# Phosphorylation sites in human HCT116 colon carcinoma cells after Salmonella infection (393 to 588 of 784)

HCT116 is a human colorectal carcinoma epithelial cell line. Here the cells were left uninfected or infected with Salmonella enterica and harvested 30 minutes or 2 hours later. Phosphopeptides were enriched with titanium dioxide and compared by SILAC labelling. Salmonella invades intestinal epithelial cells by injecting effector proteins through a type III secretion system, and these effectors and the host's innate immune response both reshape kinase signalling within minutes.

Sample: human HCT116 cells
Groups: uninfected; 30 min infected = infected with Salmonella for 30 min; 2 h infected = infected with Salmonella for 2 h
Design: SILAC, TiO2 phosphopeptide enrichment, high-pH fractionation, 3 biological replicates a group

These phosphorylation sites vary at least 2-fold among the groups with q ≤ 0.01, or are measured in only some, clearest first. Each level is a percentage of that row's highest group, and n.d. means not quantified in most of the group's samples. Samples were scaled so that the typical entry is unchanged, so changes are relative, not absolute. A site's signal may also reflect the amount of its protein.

gene,residue,accession,description,uninfected,30 min infected,2 h infected
ANXA2,S12,P07355,Annexin A2,38,100,64
RIF1,S1422,Q5UIP0,Telomere-associated protein RIF1,32,100,56
PDS5B,S1182,Q9NTI5,Sister chromatid cohesion protein PDS5 homolog B,100,30,62
MAP7D1,S399,Q3KQU3,MAP7 domain-containing protein 1,100,41,66
PPRC1,S1063,Q5VV67,Peroxisome proliferator-activated receptor gamma coactivator-related protein 1,100,34,41
ARHGAP1,S49,Q07960,Rho GTPase-activating protein 1,41,46,100
CTNND1,S861,O60716,Catenin delta-1,31,100,62
RB1CC1,S222,Q8TDY2,RB1-inducible coiled-coil protein 1,38,100,85
LYSMD1,S99,Q96S90,LysM and putative peptidoglycan-binding domain-containing protein 1,28,62,100
TACC3,S71,Q9Y6A5,Transforming acidic coiled-coil-containing protein 3,30,100,61
MKI67,S1937,P46013,Proliferation marker protein Ki-67,100,42,31
DIAPH3,S1091 and/or S1093,Q9NSV4,Protein diaphanous homolog 3,100,80,41
MGA,S607,Q8IWI9,MAX gene-associated protein,100,38,44
VAPB,S158,O95292,Vesicle-associated membrane protein-associated protein B/C,28,100,34
ANKLE2,S528,Q86XL3,Ankyrin repeat and LEM domain-containing protein 2,100,39,39
PHLDA2,S42,Q53GA4,Pleckstrin homology-like domain family A member 2,100,40,61
ZZEF1,S1540,O43149,Zinc finger ZZ-type and EF-hand domain-containing protein 1,36,100,89
STX12,S142,Q86Y82,Syntaxin-12,32,100,76
TP53BP1,S398,Q12888,TP53-binding protein 1,38,100,33
PBK,T9,Q96KB5,Lymphokine-activated killer T-cell-originated protein kinase,100,47,29
SNAPIN,T14,O95295,SNARE-associated protein Snapin,41,100,69
MPLKIP,S133,Q8TAP9,M-phase-specific PLK1-interacting protein,36,100,83
SLC19A1,S5,P41440,Reduced folate transporter,33,100,59
PJA2,S323,O43164,E3 ubiquitin-protein ligase Praja-2,28,100,55
COIL,T303,P38432,Coilin,100,38,58
KIAA1671,S1224,Q9BY89,Uncharacterized protein KIAA1671,36,100,78
GRK2,S670,P25098,Beta-adrenergic receptor kinase 1,42,100,69
PKP2,S102,Q99959,Plakophilin-2,100,39,42
NDRG1,S342,Q92597,Protein NDRG1,27,100,74
DKC1,S21,O60832,H/ACA ribonucleoprotein complex subunit DKC1,100,77,46
RPL34,S12,P49207,Large ribosomal subunit protein eL34,29,100,69
ZZEF1,S1537,O43149,Zinc finger ZZ-type and EF-hand domain-containing protein 1,36,100,83
PFKFB3,S461,Q16875,"6-phosphofructo-2-kinase/fructose-2,6-bisphosphatase 3",40,100,58
ORC2,T226,Q13416,Origin recognition complex subunit 2,100,44,60
RPL24,T83,P83731,Large ribosomal subunit protein eL24,35,100,29
SLC12A2,S940,P55011,Solute carrier family 12 member 2,27,59,100
GPN1,S314,Q9HCN4,GPN-loop GTPase 1,46,100,80
NFKB2,S23,Q00653,Nuclear factor NF-kappa-B p100 subunit,33,100,83
ITPR3,S1832,Q14573,"Inositol 1,4,5-trisphosphate-gated calcium channel ITPR3",34,100,47
LRBA,S1135,P50851,Lipopolysaccharide-responsive and beige-like anchor protein,100,62,37
PACSIN3,S319,Q9UKS6,Protein kinase C and casein kinase substrate in neurons protein 3,44,67,100
ARHGAP1,S50,Q07960,Rho GTPase-activating protein 1,43,44,100
ITGB4,T1496,P16144,Integrin beta-4,100,45,91
PARP2,S226,Q9UGN5,Poly [ADP-ribose] polymerase,42,100,34
FNBP1L,S295,Q5T0N5,Formin-binding protein 1-like,39,100,74
ARHGAP21,S616,Q5T5U3,Rho GTPase-activating protein 21,100,39,81
ARHGEF2,S122,Q92974,Rho guanine nucleotide exchange factor 2,30,100,50
TP53,S315,P04637,Cellular tumor antigen p53,100,42,74
IRS2,S384,Q9Y4H2,Insulin receptor substrate 2,100,37,59
TLK1,S94,Q9UKI8,Serine/threonine-protein kinase tousled-like 1,48,35,100
TAB2,S450,Q9NYJ8,TGF-beta-activated kinase 1 and MAP3K7-binding protein 2,33,100,75
SIPA1L3,S1364,O60292,Signal-induced proliferation-associated 1-like protein 3,100,46,34
RASAL2,S736,Q9UJF2,Ras GTPase-activating protein nGAP,100,33,71
SH3KBP1,S445,Q96B97,SH3 domain-containing kinase-binding protein 1,37,100,78
SRRM2,S408,Q9UQ35,Serine/arginine repetitive matrix protein 2,100,35,40
IRS2,S365,Q9Y4H2,Insulin receptor substrate 2,100,35,43
AKAP12,S1674,Q02952,A-kinase anchor protein 12,37,77,100
SUPT6H,T1532,Q7KZ85,Transcription elongation factor SPT6,100,44,83
BACC1,S96,Q8IXM2,BPTF-associated chromatin complex component 1,100,64,36
CHD2,S1369 and/or S1373,O14647,Chromodomain-helicase-DNA-binding protein 2,35,52,100
ARHGEF16,S9,Q5VV41,Rho guanine nucleotide exchange factor 16,29,100,29
ZNF185,S2,O15231,Zinc finger protein 185,100,34,76
MED16,S326,Q9Y2X0,Mediator of RNA polymerase II transcription subunit 16,43,100,77
C1orf198,S289,Q9H425,Uncharacterized protein C1orf198,44,90,100
LSM14A,T194,Q8ND56,Protein LSM14 homolog A,100,37,42
CALD1,S759,Q05682,Caldesmon,100,54,31
AAK1,S652,Q2M2I8,AP2-associated protein kinase 1,31,100,100
GNL1,S51,P36915,Guanine nucleotide-binding protein-like 1,38,76,100
PKP3,T250,Q9Y446,Plakophilin-3,100,44,74
H1-2,S36,P16403,Histone H1.2,97,100,33
AMOTL2,S166,Q9Y2J4,Angiomotin-like protein 2,79,36,100
FAM83G,S760,A6ND36,Protein FAM83G,100,43,61
MACF1,S5912,H3BPE1,"Microtubule-actin cross-linking factor 1, isoforms 1/2/3/5",31,30,100
CAST,S133,P20810,Calpastatin,100,48,36
MKI67,S584,P46013,Proliferation marker protein Ki-67,100,37,51
BCLAF1,S397,Q9NYF8,Bcl-2-associated transcription factor 1,41,55,100
ARHGAP29,S559,Q52LW3,Rho GTPase-activating protein 29,41,100,64
FLVCR1,S536,Q9Y5Y0,Choline/ethanolamine transporter FLVCR1,45,100,90
AKAP12,S505,Q02952,A-kinase anchor protein 12,84,34,100
SCRIB,S1378,Q14160,Protein scribble homolog,31,100,61
KIF22,T463,Q14807,Kinesin-like protein,100,34,35
EHBP1L1,S734,Q8N3D4,EH domain-binding protein 1-like protein 1,34,100,50
CAST,S366,P20810,Calpastatin,31,100,41
SLC4A1AP,S258,Q9BWU0,Kanadaptin,29,77,100
RPRD2,T763,Q5VT52,Regulation of nuclear pre-mRNA domain-containing protein 2,100,29,49
MYBBP1A,S1308,Q9BQG0,Myb-binding protein 1A,100,51,38
KIF4A,T799,O95239,Chromosome-associated kinesin KIF4A,80,100,33
MGA,S1195,Q8IWI9,MAX gene-associated protein,80,100,46
STMN1,S46,P16949,Stathmin,39,100,71
NCOR2,S939,Q9Y618,Nuclear receptor corepressor 2,39,100,46
MEPCE,S152,Q7L2J0,7SK snRNA methylphosphate capping enzyme,39,100,65
DOCK7,S888,Q96N67,Dedicator of cytokinesis protein 7,49,100,72
NIFK,S247,Q9BYG3,MKI67 FHA domain-interacting nucleolar phosphoprotein,37,100,49
RBM26,S616,Q5T8P6,RNA-binding protein 26,42,100,72
ANO6,S909,Q4KMQ2,Anoctamin-6,40,100,99
CDC25B,S89,P30305,M-phase inducer phosphatase 2,100,39,52
KIAA1671,S1760,Q9BY89,Uncharacterized protein KIAA1671,44,100,34
ZC3H11A,S108,O75152,Zinc finger CCCH domain-containing protein 11A,42,82,100
TJP1,S1617,Q07157,Tight junction protein ZO-1,46,83,100
DTL,T429,Q9NZJ0,Denticleless protein homolog,100,38,51
HOXA3,S148,O43365,Homeobox protein Hox-A3,46,100,92
DOCK7,S452,Q96N67,Dedicator of cytokinesis protein 7,37,100,70
EPB41L2,S87,O43491,Band 4.1-like protein 2,33,100,65
SLC39A6,S478,Q13433,Zinc transporter ZIP6,37,100,83
PPP1R35,S52,Q8TAP8,Protein phosphatase 1 regulatory subunit 35,100,31,52
RSL1D1,T465,O76021,Ribosomal L1 domain-containing protein 1,100,47,44
CTNND1,S230,O60716,Catenin delta-1,100,43,79
OSBPL10,S209,Q9BXB5,Oxysterol-binding protein-related protein 10,39,100,59
PDLIM5,S111,Q96HC4,PDZ and LIM domain protein 5,100,46,59
LMNB1,S391,P20700,Lamin-B1,100,69,48
GNL1,T48,P36915,Guanine nucleotide-binding protein-like 1,37,74,100
TRAFD1,S480,O14545,TRAF-type zinc finger domain-containing protein 1,100,39,59
HCFC1,S598,P51610,Host cell factor 1,42,100,53
SRRM2,S1415,Q9UQ35,Serine/arginine repetitive matrix protein 2,100,37,47
TRAPPC10,S708,P48553,Trafficking protein particle complex subunit 10,37,81,100
NFKB1,S907,P19838,Nuclear factor NF-kappa-B p105 subunit,100,66,46
ITPRID2,S803,P28290,Protein ITPRID2,100,53,30
NR2C2,S68,P49116,Nuclear receptor subfamily 2 group C member 2,43,100,43
PRKAB1,S108,Q9Y478,5'-AMP-activated protein kinase subunit beta-1,45,100,81
SRSF4,S431,Q08170,Serine/arginine-rich splicing factor 4,41,100,70
MYBBP1A,S1241,Q9BQG0,Myb-binding protein 1A,100,40,44
PARD3,S692,Q8TEW0,Partitioning defective 3 homolog,30,100,80
PPP1R13L,S113,Q8WUF5,RelA-associated inhibitor,100,49,41
ARHGAP29,S949,Q52LW3,Rho GTPase-activating protein 29,41,100,93
TRIM28,S489,Q13263,Transcription intermediary factor 1-beta,52,100,37
RNF20,S525,Q5VTR2,E3 ubiquitin-protein ligase BRE1A,40,100,77
MBP,S96,P02686,Myelin basic protein,46,88,100
CHAMP1,T152,Q96JM3,Chromosome alignment-maintaining phosphoprotein 1,52,100,40
PPP1R12A,S507,O14974,Protein phosphatase 1 regulatory subunit 12A,44,100,57
NUMA1,S1969,Q14980,Nuclear mitotic apparatus protein 1,40,100,60
NFAT5,T241,O94916,Nuclear factor of activated T-cells 5,100,37,85
RRP1B,S706,Q14684,Ribosomal RNA processing protein 1 homolog B,37,100,61
TRA2B,T201,P62995,Transformer-2 protein homolog beta,100,45,56
DOP1B,S610,Q9Y3R5,Protein DOP1B,53,100,38
OSBPL11,S181,Q9BXB4,Oxysterol-binding protein-related protein 11,100,34,78
LEMD3,S187,Q9Y2U8,Inner nuclear membrane protein Man1,100,57,34
H3-4,S29,Q16695,Histone H3.1t,100,79,37
FASN,S2198,P49327,Fatty acid synthase,100,72,33
TOP2A,S1213,P11388,DNA topoisomerase 2-alpha,100,38,31
RSL1D1,S427,O76021,Ribosomal L1 domain-containing protein 1,100,49,76
DCAF10,S349,Q5QP82,DDB1- and CUL4-associated factor 10,44,100,74
SRRM2,S1975,Q9UQ35,Serine/arginine repetitive matrix protein 2,50,100,60
SMTN,S729,P53814,Smoothelin,100,35,58
NUP107,S37,P57740,Nuclear pore complex protein Nup107,43,100,61
SCRIB,S1279,Q14160,Protein scribble homolog,100,43,60
WWTR1,S89,Q9GZV5,WW domain-containing transcription regulator protein 1,100,32,34
CLASP1,S1091,Q7Z460,CLIP-associating protein 1,100,45,78
DENND5A,S1085,Q6IQ26,DENN domain-containing protein 5A,100,34,41
PSMF1,S152,Q92530,Proteasome inhibitor PI31 subunit,47,100,71
BCAS3,S570,Q9H6U6,BCAS3 microtubule associated cell migration factor,100,46,46
CHD2,S1365,O14647,Chromodomain-helicase-DNA-binding protein 2,39,49,100
PCM1,T79,Q15154,Pericentriolar material 1 protein,100,32,46
RICTOR,T1103,Q6R327,Rapamycin-insensitive companion of mTOR,100,46,73
NCBP1,T21,Q09161,Nuclear cap-binding protein subunit 1,53,100,44
LAMTOR1,S27,Q6IAA8,Ragulator complex protein LAMTOR1,91,100,43
PHACTR2,S522,O75167,Phosphatase and actin regulator,56,100,42
NSD2,T115,O96028,Histone-lysine N-methyltransferase NSD2,100,40,34
MYO9B,S1323,Q13459,Unconventional myosin-IXb,34,100,93
PKP2,S82,Q99959,Plakophilin-2,100,39,40
DOCK5,S1766,Q9H7D0,Dedicator of cytokinesis protein 5,49,94,100
SAFB,S601,Q15424,Scaffold attachment factor B1,51,46,100
RACGAP1,T342,Q9H0H5,Rac GTPase-activating protein 1,100,63,40
PPHLN1,S110,Q8NEY8,Periphilin-1,41,100,65
EPB41L1,S544,Q9H4G0,Band 4.1-like protein 1,100,41,74
TBC1D5,S572,Q92609,TBC1 domain family member 5,43,100,70
MYC,S21,P01106,Myc proto-oncogene protein,100,40,45
EIF4G1,S1209,Q04637,Eukaryotic translation initiation factor 4 gamma 1,38,100,72
MTCL1,S196,Q9Y4B5,Microtubule cross-linking factor 1,100,41,47
KNOP1,S119,Q1ED39,Lysine-rich nucleolar protein 1,89,100,41
BCL9L,S118,Q86UU0,B-cell CLL/lymphoma 9-like protein,42,100,92
ZBTB21,T431,Q9ULJ3,Zinc finger and BTB domain-containing protein 21,37,45,100
TP53BP1,S1317,Q12888,TP53-binding protein 1,37,100,71
ITGB4,S1501,P16144,Integrin subunit beta 4,100,48,87
GPATCH2,S129,Q9NW75,G patch domain-containing protein 2,38,100,59
ANLN,S182,Q9NQW6,Anillin,100,47,51
NHERF1,S269,O14745,Na(+)/H(+) exchange regulatory cofactor NHE-RF1,43,78,100
SRSF9,S204,Q13242,Serine/arginine-rich splicing factor 9,100,38,48
SMARCD2,T217,Q92925,SWI/SNF-related matrix-associated actin-dependent regulator of chromatin subfamily D member 2,35,100,64
CAAP1,S89,Q9H8G2,Caspase activity and apoptosis inhibitor 1,39,100,83
PHC3,T609,Q8NDX5,Polyhomeotic-like protein 3,100,38,56
AEBP2,S390,Q6ZN18,Zinc finger protein AEBP2,100,49,53
ZNF609,S578,O15014,Zinc finger protein 609,100,38,35
DSP,S2821,P15924,Desmoplakin,100,53,48
PER1,S811,O15534,Period circadian protein homolog 1,69,34,100
ZDHHC5,S406,Q9C0B5,Palmitoyltransferase ZDHHC5,100,43,57
MAP1S,S731,Q66K74,Microtubule-associated protein 1S,40,100,85
ABLIM1,S452,O14639,Actin-binding LIM protein 1,47,100,74
CEP170,S1198,Q5SW79,Centrosomal protein of 170 kDa,100,36,42
STK10,S450,O94804,Serine/threonine-protein kinase 10,49,100,83
SPECC1,S847,Q5M775,Cytospin-B,43,100,82
NUP153,S333,P49790,Nuclear pore complex protein Nup153,41,51,100
LAD1,S123,O00515,Ladinin-1,39,100,57
VGLL4,S149,Q14135,Transcription cofactor vestigial-like protein 4,40,100,70
RAP1GAP,S499,P47736,Rap1 GTPase-activating protein 1,36,100,62
DPF2,T176,Q92785,Zinc finger protein ubi-d4,100,40,69
UNG,S23,P13051,Uracil-DNA glycosylase,100,55,41